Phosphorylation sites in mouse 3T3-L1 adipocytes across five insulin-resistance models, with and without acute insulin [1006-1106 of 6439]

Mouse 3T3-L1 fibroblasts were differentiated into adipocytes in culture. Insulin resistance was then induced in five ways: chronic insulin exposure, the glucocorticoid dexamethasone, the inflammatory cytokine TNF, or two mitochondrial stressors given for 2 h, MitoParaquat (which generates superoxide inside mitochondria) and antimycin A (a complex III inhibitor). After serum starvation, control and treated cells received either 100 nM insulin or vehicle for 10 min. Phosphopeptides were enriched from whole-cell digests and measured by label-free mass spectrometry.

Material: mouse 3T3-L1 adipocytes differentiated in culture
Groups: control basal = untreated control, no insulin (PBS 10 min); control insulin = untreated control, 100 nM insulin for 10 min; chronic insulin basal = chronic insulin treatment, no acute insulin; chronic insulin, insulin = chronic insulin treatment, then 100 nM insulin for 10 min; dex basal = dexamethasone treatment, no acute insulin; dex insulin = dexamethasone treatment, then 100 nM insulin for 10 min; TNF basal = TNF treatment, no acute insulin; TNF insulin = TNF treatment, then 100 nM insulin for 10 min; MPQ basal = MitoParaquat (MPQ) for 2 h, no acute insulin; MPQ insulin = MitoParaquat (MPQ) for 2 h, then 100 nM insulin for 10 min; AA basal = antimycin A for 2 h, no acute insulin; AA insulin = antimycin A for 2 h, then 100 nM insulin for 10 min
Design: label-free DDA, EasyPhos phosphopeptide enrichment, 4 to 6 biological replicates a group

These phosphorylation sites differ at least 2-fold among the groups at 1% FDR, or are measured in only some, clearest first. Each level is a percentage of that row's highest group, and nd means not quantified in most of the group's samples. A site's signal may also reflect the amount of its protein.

| Gene | Site | Protein id | Protein | control basal | control insulin | chronic insulin basal | chronic insulin, insulin | dex basal | dex insulin | TNF basal | TNF insulin | MPQ basal | MPQ insulin | AA basal | AA insulin |
| --- | --- | --- | --- | --- | --- | --- | --- | --- | --- | --- | --- | --- | --- | --- | --- |
| Rhbdf2 | S60 | Q80WQ6 | Inactive rhomboid protein 2 | 48 | 47 | 43 | 34 | 100 | 70 | 97 | 99 | 39 | 39 | 29 | 26 |
| Ptpn12 | S673 | P35831 | Tyrosine-protein phosphatase non-receptor type 12 | 51 | 50 | 72 | 79 | 32 | 32 | 100 | 94 | 47 | 45 | 43 | 45 |
| Sipa1l3 | S1538 | G3X9J0 | Signal-induced proliferation-associated 1-like protein 3 | 54 | 48 | 91 | 100 | 26 | 27 | 48 | 44 | 61 | 57 | 56 | 48 |
| Zfp395 | T256 | E9Q5N9 | Zinc finger protein 395 | 33 | 76 | 32 | 100 | 16 | 47 | 20 | 48 | 30 | 75 | 24 | 52 |
| Snta1 | S194 | Q61234 | Alpha-1-syntrophin | 8 | 27 | 19 | 15 | 80 | 100 | nd | 16 | 8 | 16 | 16 | 39 |
| Afap1l2 | S645 | Q5DTU0 | Actin filament-associated protein 1-like 2 | 27 | 50 | 40 | 51 | 10 | 16 | 80 | 100 | 33 | 47 | 26 | 26 |
| Eef2k | S469 | O08796 | Eukaryotic elongation factor 2 kinase | 65 | 100 | 47 | 48 | 39 | 44 | 66 | 67 | 65 | 86 | 24 | 31 |
| Pdzd8 | S968 | B9EJ80 | PDZ domain-containing protein 8 | 30 | 100 | 16 | 37 | 54 | 82 | 16 | 68 | 31 | 94 | 54 | 96 |
| Pak4 | S181 | Q8BTW9 | Serine/threonine-protein kinase PAK 4 | 63 | 63 | 47 | 44 | 18 | 20 | 72 | 100 | 59 | 54 | 47 | 53 |
| Magi1 | S1341 | Q6RHR9 | Membrane-associated guanylate kinase, WW and PDZ domain-containing protein 1 | 65 | 43 | 100 | 86 | 30 | 24 | 74 | 47 | 63 | 45 | 56 | 43 |
| Rps6kb1 | S447 | Q8BSK8 | Ribosomal protein S6 kinase beta-1 | 32 | 100 | 19 | 46 | 37 | 83 | 21 | 61 | 28 | 72 | 23 | 58 |
| Atxn2l | S683 | Q7TQH0 | Ataxin-2-like protein | 47 | 24 | 100 | 56 | 56 | 32 | 60 | 30 | 49 | 27 | 36 | 20 |
| Shc1 | Y423 | P98083 | SHC-transforming protein 1 | nd | 63 | 20 | 44 | 16 | 100 | nd | 20 | nd | 71 | nd | 42 |
| Stat1 | S727 | P42225 | Signal transducer and activator of transcription 1 | 31 | 85 | 17 | 40 | 13 | 39 | 42 | 100 | 23 | 67 | 15 | 46 |
| Itsn1 | S315 | Q9Z0R4 | Intersectin-1 | 29 | 100 | 34 | 49 | 26 | 37 | 14 | 56 | 33 | 94 | 28 | 69 |
| Ahnak | S5555 | E9Q616 | AHNAK nucleoprotein | 64 | 27 | 94 | 100 | 82 | 38 | 80 | 52 | 77 | 44 | 83 | 57 |
| Enah | S355 | Q03173 | Protein enabled homolog | 43 | 29 | 76 | 69 | 19 | 9 | 100 | 71 | 53 | 17 | 39 | 26 |
| Ncor1 | S70 | Q60974 | Nuclear receptor corepressor 1 | 12 | 65 | 25 | 12 | 20 | 100 | 21 | 63 | 11 | 82 | 19 | 64 |
| Ndrg2 | S346 | Q9QYG0 | Protein NDRG2 | nd | 26 | 3 | 8 | 41 | 100 | 3 | 5 | 6 | 12 | <1 | 8 |
| Ppp1r18 | S212 | Q8BQ30 | Phostensin | 37 | 43 | 46 | 60 | 25 | 25 | 94 | 100 | 33 | 47 | 34 | 36 |
| Baiap2 | S367 | Q8BKX1 | BAR/IMD domain-containing adapter protein 2 | 30 | 19 | 40 | 37 | 100 | 82 | 40 | 36 | 32 | 24 | 43 | 29 |
| Cttnbp2nl | S567 | Q99LJ0 | CTTNBP2 N-terminal-like protein | nd | 83 | 6 | 61 | 23 | 100 | 15 | 93 | 3 | 97 | 5 | 62 |
| Ahnak | S4905 | E9Q616 | AHNAK nucleoprotein | 9 | 56 | 8 | 38 | 9 | 51 | 17 | 44 | 5 | 100 | 7 | 36 |
| Fosl2 | S120 | P47930 | Fos-related antigen 2 | 19 | 15 | 50 | 74 | 20 | 19 | 100 | 83 | 21 | 18 | 17 | 17 |
| Irf3 | S171 | P70671 | Interferon regulatory factor 3 | 27 | 100 | 38 | 48 | 30 | 95 | 26 | 59 | 24 | 88 | 30 | 64 |
| Trip11 | S1961 | E9Q512 | Thyroid hormone receptor interactor 11 | 21 | 100 | 21 | 26 | 24 | 95 | 25 | 64 | 26 | 95 | 45 | 89 |
| Pcif1 | T150 | P59114 | mRNA (2'-O-methyladenosine-N(6)-)-methyltransferase | 8 | 100 | 12 | 6 | 3 | 77 | 5 | 29 | 7 | 29 | 5 | 45 |
| Sec22b | S175 | O08547 | Vesicle-trafficking protein SEC22b | 15 | 14 | 9 | 11 | 15 | 13 | 100 | 85 | 16 | 18 | 19 | 23 |
| Svil | S50 | Q8K4L3 | Supervillin | 46 | 57 | 36 | 64 | 19 | 68 | 100 | 93 | 58 | 75 | 52 | 55 |
| Hmgxb4 | S490 | Q80Y32 | High mobility group protein 2-like 1 | 20 | 100 | 21 | 23 | 18 | 84 | 47 | 73 | 16 | 73 | nd | 51 |
| Ppip5k1 | S939 | A2ARP1 | Inositol hexakisphosphate and diphosphoinositol-pentakisphosphate kinase 1 | 56 | 41 | 23 | 22 | 44 | 41 | 36 | 34 | 44 | 34 | 100 | 86 |
| Ahnak | S5228 | E9Q616 | AHNAK nucleoprotein | 8 | 10 | 15 | 17 | 46 | 21 | 10 | 8 | 8 | 14 | 100 | 71 |
| Golga3 | S279 | P55937 | Golgin subfamily A member 3 | 12 | 13 | 8 | 8 | 84 | 63 | 15 | 15 | 15 | 9 | 100 | 47 |
| Hivep2 | S2413 | Q3UHF7 | Transcription factor HIVEP2 | 92 | 83 | 91 | 78 | 29 | 16 | 100 | 87 | 88 | 76 | 69 | 57 |
| Bach1 | S448 | P97302 | Transcription regulator protein BACH1 | 29 | 30 | 30 | 38 | 37 | 36 | 100 | 94 | 28 | 31 | 27 | 25 |
| Tbc1d10b | S673 | Q8BHL3 | TBC1 domain family member 10B | 92 | 44 | 66 | 22 | 82 | 39 | 56 | 31 | 100 | 33 | 59 | 46 |
| Tfeb | S121 | Q9R210 | Transcription factor EB | 33 | 40 | 52 | 100 | 42 | 53 | 27 | 40 | 37 | 60 | 20 | 32 |
| Map1a | S991 | Q9QYR6 | Microtubule-associated protein 1A | 51 | 51 | 76 | 100 | 30 | 25 | 67 | 64 | 51 | 55 | 51 | 49 |
| Msl3 | T409 | Q9WVG9 | MSL complex subunit 3 | 23 | 71 | 9 | 28 | 30 | 100 | 28 | 52 | 19 | 62 | 12 | 46 |
| Irs1 | S887 | P35569 | Insulin receptor substrate 1 | 43 | 100 | 19 | 23 | 19 | 36 | 35 | 58 | 50 | 94 | 45 | 73 |
| Ablim1 | S396 | Q8K4G5 | Actin-binding LIM protein 1 | 74 | 60 | 100 | 94 | 18 | 17 | 61 | 55 | 57 | 56 | 75 | 76 |
| Ostf1 | S214 | Q62422 | Osteoclast-stimulating factor 1 | 46 | 22 | 100 | 83 | 54 | 25 | 62 | 38 | 55 | 30 | 61 | 39 |
| Tex2 | T268 | Q6ZPJ0 | Testis-expressed protein 2 | 7 | 74 | 12 | 36 | 7 | 61 | 10 | 36 | 3 | 100 | 11 | 38 |
| Mcm3 | S672 | P25206 | DNA replication licensing factor MCM3 | 35 | 37 | 28 | 28 | 30 | 32 | 100 | 98 | 33 | 33 | 32 | 32 |
| Jmjd1c | S520 | Q69ZK6 | Probable JmjC domain-containing histone demethylation protein 2C | 18 | 73 | 31 | 36 | 26 | 100 | 14 | 42 | 23 | 83 | 14 | 51 |
| Akt2 | S458 | Q60823 | RAC-beta serine/threonine-protein kinase | 18 | 75 | 4 | nd | nd | 33 | 8 | 37 | nd | 64 | 2 | 100 |
| Map1a | S908 | Q9QYR6 | Microtubule-associated protein 1A | 61 | 51 | 94 | 100 | 29 | 25 | 66 | 59 | 64 | 61 | 57 | 45 |
| Coro7 | S459 | Q9D2V7 | Coronin-7 | 12 | 7 | 4 | nd | 20 | 17 | 6 | 6 | 5 | 5 | 100 | 97 |
| Marcks | S163 | P26645 | Myristoylated alanine-rich C-kinase substrate | 73 | 50 | 54 | 53 | 29 | 13 | 100 | 79 | 67 | 58 | 67 | 55 |
| Ttc28 | S2219 | Q80XJ3 | Tetratricopeptide repeat protein 28 | 100 | 62 | 61 | 56 | 9 | nd | 62 | 44 | 88 | 70 | 63 | 50 |
| Hmga1 | T53 | P17095 | High mobility group protein HMG-I/HMG-Y | 22 | 19 | 21 | 17 | 25 | 21 | 100 | 80 | 23 | 22 | 23 | 23 |
| Akap10 | S278 | O88845 | A-kinase anchor protein 10, mitochondrial | nd | 100 | nd | 17 | nd | 50 | nd | 69 | nd | 83 | nd | 65 |
| Msl3 | S404 | Q9WVG9 | MSL complex subunit 3 | 76 | 35 | 83 | 80 | 100 | 46 | 66 | 37 | 75 | 33 | 67 | 46 |
| Dmtn | S87 | Q9WV69 | Dematin | 38 | 82 | 39 | 45 | 19 | 57 | 32 | 60 | 37 | 100 | 24 | 52 |
| Sorbs1 | S96 | Q62417 | Sorbin and SH3 domain-containing protein 1 | 31 | 92 | 4 | 79 | 10 | 100 | 15 | 73 | 11 | 99 | 17 | 90 |
| Irs2 | S556 | P81122 | Insulin receptor substrate 2 | 51 | 55 | 28 | 28 | 100 | 99 | 39 | 40 | 57 | 59 | 42 | 42 |
| Fbxo31 | S33 | Q3TQF0 | F-box only protein 31 | 28 | 22 | 32 | 14 | 100 | 93 | nd | nd | 29 | 20 | 13 | 36 |
| Hivep2 | S764 | Q3UHF7 | Transcription factor HIVEP2 | 87 | 79 | 74 | 84 | 29 | 21 | 95 | 93 | 90 | 100 | 64 | 73 |
| Trarg1 | S84 | Q8C838 | Trafficking regulator of GLUT4 1 | 87 | 63 | 100 | 98 | 37 | 27 | 36 | 32 | 99 | 71 | 88 | 68 |
| Slc4a4 | T254 | O88343 | Electrogenic sodium bicarbonate cotransporter 1 | 48 | 16 | 20 | 13 | 60 | 30 | 17 | 10 | 55 | 14 | 90 | 100 |
| Dlgap5 | S70 | Q8K4R9 | Disks large-associated protein 5 | 18 | 15 | nd | 13 | 2 | nd | 100 | 92 | nd | 7 | nd | nd |
| Mapk6 | S189 | Q61532 | Mitogen-activated protein kinase 6 | 65 | 69 | 20 | 22 | 88 | 100 | 18 | 18 | 50 | 51 | 58 | 60 |
| Frs2 | S155 | Q8C180 | Fibroblast growth factor receptor substrate 2 | 17 | 100 | 10 | 67 | nd | 61 | nd | 54 | 22 | 64 | nd | 57 |
| Pcyt1a | S319 | P49586 | Choline-phosphate cytidylyltransferase A | 78 | 67 | 84 | 70 | 35 | 31 | 77 | 61 | 91 | 74 | 100 | 86 |
| Daxx | T523 | O35613 | Death domain-associated protein 6 | 58 | 33 | 64 | 66 | 43 | 30 | 100 | 71 | 61 | 41 | 54 | 39 |
| Ttyh2 | Y517 | Q3TH73 | Protein tweety homolog 2 | 21 | 65 | 41 | 100 | 9 | 16 | 11 | 66 | 28 | 68 | 26 | 50 |
| Mcfd2 | S105 | Q8K5B2 | Multiple coagulation factor deficiency protein 2 homolog | 71 | 46 | 67 | 48 | 7 | 4 | 39 | 38 | 100 | 61 | 34 | 50 |
| Pml | S17 | Q60953 | Protein PML | 56 | 48 | 40 | 42 | 22 | 25 | 100 | 87 | 52 | 46 | 47 | 46 |
| Ppp1r3d | S58 | A2AJW4 | Protein phosphatase 1 regulatory subunit | 100 | 94 | 80 | 75 | 32 | 21 | 50 | 44 | 99 | 80 | 86 | 76 |
| Sorbs1 | T51 | Q62417 | Sorbin and SH3 domain-containing protein 1 | 30 | 12 | 79 | 100 | 45 | 57 | 65 | 8 | 27 | 21 | 29 | 8 |
| Arhgef12 | S1176 | Q8R4H2 | Rho guanine nucleotide exchange factor 12 | 40 | 100 | 30 | 33 | 28 | 78 | 37 | 64 | 28 | 76 | 33 | 69 |
| Fam83h | S1128 | Q148V8 | Protein FAM83H | 26 | 78 | 28 | 54 | 47 | 100 | 29 | 83 | 28 | 87 | 19 | 75 |
| Trarg1 | S80 | Q8C838 | Trafficking regulator of GLUT4 1 | 76 | 47 | 78 | 64 | 41 | 23 | 44 | 17 | 100 | 75 | 97 | 47 |
| C2cd5 | S284 | Q7TPS5 | C2 domain-containing protein 5 | 26 | 100 | 23 | 55 | 4 | 56 | 21 | 45 | 22 | 86 | 20 | 57 |
| Spen | S1283 | Q62504 | Msx2-interacting protein | 40 | 85 | 25 | 33 | 57 | 100 | 38 | 56 | 34 | 65 | 34 | 61 |
| Ifngr1 | T302 | P15261 | Interferon gamma receptor 1 | 27 | 15 | 8 | nd | 100 | 58 | 57 | 39 | 28 | 26 | 24 | 12 |
| Stk3 | S391 | Q9JI10 | Serine/threonine-protein kinase 3 | 41 | 100 | 37 | 52 | 41 | 80 | 36 | 68 | 35 | 86 | 34 | 58 |
| Stat3 | S727 | P42227 | Signal transducer and activator of transcription 3 | 26 | 100 | 28 | 35 | 24 | 92 | 38 | 93 | 22 | 91 | 21 | 62 |
| Lrrfip2 | S18 | Q91WK0 | Leucine-rich repeat flightless-interacting protein 2 | 35 | 47 | 40 | 60 | 24 | 38 | 70 | 100 | 36 | 62 | 20 | 29 |
| Plin1 | S433 | Q8CGN5 | Perilipin-1 | 96 | 35 | 48 | 24 | 71 | 34 | 57 | 33 | 100 | 43 | 47 | 28 |
| Bbx | S242 | Q8VBW5 | HMG box transcription factor BBX | 27 | 66 | 31 | 36 | 47 | 100 | 39 | 67 | 23 | 62 | 26 | 46 |
| Sash1 | S723 | P59808 | SAM and SH3 domain-containing protein 1 | 35 | 19 | 26 | 25 | 63 | 38 | 100 | 59 | 36 | 22 | 34 | 23 |
| Mia2 | S1271 | Q91ZV0 | Melanoma inhibitory activity protein 2 | 35 | 85 | 32 | 39 | 53 | 100 | 38 | 81 | 36 | 94 | 44 | 67 |
| Rfx5 | S535 and/or S538 | Q9JL61 | DNA-binding protein Rfx5 | nd | 100 | nd | 10 | nd | 77 | 6 | 74 | nd | 99 | nd | 49 |
| Hspa4 | T540 | Q61316 | Heat shock 70 kDa protein 4 | 35 | 100 | 22 | 25 | 27 | 85 | 26 | 51 | 31 | 83 | 42 | 80 |
| Map1a | S611 | Q9QYR6 | Microtubule-associated protein 1A | 50 | 44 | 88 | 100 | 27 | 24 | 54 | 54 | 53 | 49 | 67 | 58 |
| Hnrnpm | S480 | Q9D0E1 | Heterogeneous nuclear ribonucleoprotein M | 31 | 35 | 26 | 25 | 36 | 36 | 54 | 49 | 28 | 34 | 86 | 100 |
| Rabgef1 | S124 | Q9JM13 | Rab5 GDP/GTP exchange factor | 61 | 33 | 94 | 100 | 38 | 40 | 82 | 45 | 60 | 39 | 46 | 29 |
| Arhgap23 | S421 | Q69ZH9 | Rho GTPase-activating protein 23 | 72 | 62 | 61 | 60 | 27 | 35 | 100 | 84 | 65 | 62 | 63 | 59 |
| Senp7 | S13 | Q8BUH8 | Sentrin-specific protease 7 | 18 | 72 | 11 | nd | 37 | 100 | 18 | 45 | 4 | 47 | 26 | 61 |
| Map1a | S1606 | Q9QYR6 | Microtubule-associated protein 1A | 57 | 44 | 62 | 83 | 32 | 29 | 100 | 86 | 58 | 58 | 57 | 46 |
| Tns2 | Y483 | Q8CGB6 | Tensin-2 | 61 | 100 | 41 | 55 | 39 | 64 | 18 | 31 | 53 | 84 | 44 | 82 |
| Golga2 | S123 | Q921M4 | Golgin subfamily A member 2 | 7 | 5 | nd | nd | 16 | 26 | 10 | 8 | 12 | 5 | 55 | 100 |
| Dstn | S3 | Q9R0P5 | Destrin | 54 | 55 | 53 | 54 | 32 | 36 | 100 | 84 | 35 | 35 | 27 | 21 |
| Sowahc | S391 | Q8C0J6 | Ankyrin repeat domain-containing protein SOWAHC | 26 | 100 | 31 | 39 | nd | 67 | 45 | 86 | 18 | 78 | 17 | 56 |
| Ifih1 | S294 | Q8R5F7 | Interferon-induced helicase C domain-containing protein 1 | 6 | 5 | 5 | 2 | 2 | 2 | 44 | 100 | 11 | 5 | 13 | 7 |
| Rmdn3 | S10 | Q3UJU9 | Regulator of microtubule dynamics protein 3 | 36 | 21 | 25 | 12 | 50 | 49 | 100 | 84 | 33 | 37 | 72 | 82 |
| Pex14 | S282 | Q9R0A0 | Peroxisomal membrane protein PEX14 | 42 | 34 | 80 | 100 | 27 | 24 | 34 | 30 | 50 | 45 | 53 | 43 |
| Flna | S1084 | Q8BTM8 | Filamin-A | 42 | 42 | 38 | 40 | 21 | 21 | 90 | 100 | 38 | 40 | 41 | 40 |
| Zc3hc1 | S394 | Q80YV2 | Zinc finger C3HC-type protein 1 | 41 | 97 | 38 | 41 | 44 | 100 | 44 | 69 | 32 | 79 | 30 | 57 |
| Dock11 | S158 | A2AF47 | Dedicator of cytokinesis protein 11 | 100 | 86 | 65 | 79 | 12 | 25 | 36 | 39 | 86 | 86 | 96 | 98 |